# Cerebrospinal fluid proteome of young and old APPPS1 and non-transgenic mice

Cerebrospinal fluid was collected from APPPS1 mice and non-transgenic controls at a young and an old age, then analysed by label-free mass spectrometry. APPPS1 mice carry human amyloid precursor protein with the Swedish mutation and a mutant presenilin-1, both expressed in neurons. They build up cerebral amyloid-beta plaques that progress with age, so they serve as a model of the amyloid pathology of Alzheimer's disease. Comparing both ages separates changes due to amyloid pathology from those due to ageing alone.

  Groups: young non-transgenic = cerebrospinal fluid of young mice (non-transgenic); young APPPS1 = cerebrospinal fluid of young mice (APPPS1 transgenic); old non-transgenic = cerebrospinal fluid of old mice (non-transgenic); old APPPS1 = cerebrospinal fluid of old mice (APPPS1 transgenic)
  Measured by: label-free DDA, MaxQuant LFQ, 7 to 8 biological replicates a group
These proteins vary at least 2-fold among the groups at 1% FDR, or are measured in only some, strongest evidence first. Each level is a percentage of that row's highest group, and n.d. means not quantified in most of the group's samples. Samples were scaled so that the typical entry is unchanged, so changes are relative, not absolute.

gene	protein name	young non-transgenic	young APPPS1	old non-transgenic	old APPPS1
Serpina3n	Serine protease inhibitor A3N	19	18	29	100
Ctsb	Cathepsin B	23	26	33	100
C4b	Complement C4-B	31	28	45	100
Ly86	Lymphocyte antigen 86	24	27	39	100
Man2b1	Lysosomal alpha-mannosidase	35	34	51	100
Ighm	Immunoglobulin heavy constant mu	13	18	100	68
Ctss	Cathepsin S	38	38	54	100
Ctsz	Cathepsin Z	27	35	40	100
Ctsd	Cathepsin D	29	32	43	100
Col1a2	Collagen alpha-2(I) chain	100	93	35	36
Ctsa	Lysosomal protective protein	37	33	36	100
C1qa	Complement C1q subcomponent subunit A	40	29	62	100
P01864	Ig gamma-2A chain C region secreted form	37	30	100	93
Apoe	Apolipoprotein E	46	40	56	100
Csf1r	Macrophage colony-stimulating factor 1 receptor	51	36	63	100
Col1a1	Collagen alpha-1(I) chain	100	96	41	40
Lgals3bp	Galectin-3-binding protein	56	37	92	100
Plxdc2	Plexin domain-containing protein 2	53	47	60	100
Eno2	Gamma-enolase	29	23	56	100
Chi3l1	Chitinase-3-like protein 1	50	40	70	100
B2m	Beta-2-microglobulin	43	45	62	100
C1qc	Complement C1q subcomponent subunit C	54	49	76	100
Serpina1e	Alpha-1-antitrypsin 1-5	100	92	50	44
P06330	Ig heavy chain V region AC38 205.12	41	42	100	63
C8b	Complement component C8 beta chain	100	84	48	53
Cfd	Complement factor D	100	81	55	48
Serpina3k	Serine protease inhibitor A3K	100	67	48	58

Many of the proteins peaking in old APPPS1 fluid are lysosomal or glial: cathepsins B, D, S, Z and A, Csf1r, Ly86, C1q subunits, Apoe, Chi3l1 and Serpina3n. Young transgenic fluid stays close to young controls for these proteins. Type I collagens, Serpina1e, complement C8b and factor D are highest in young animals, and immunoglobulins are higher in both old groups. Small amounts of blood can enter mouse cerebrospinal fluid during collection, so plasma proteins should be read with that in mind.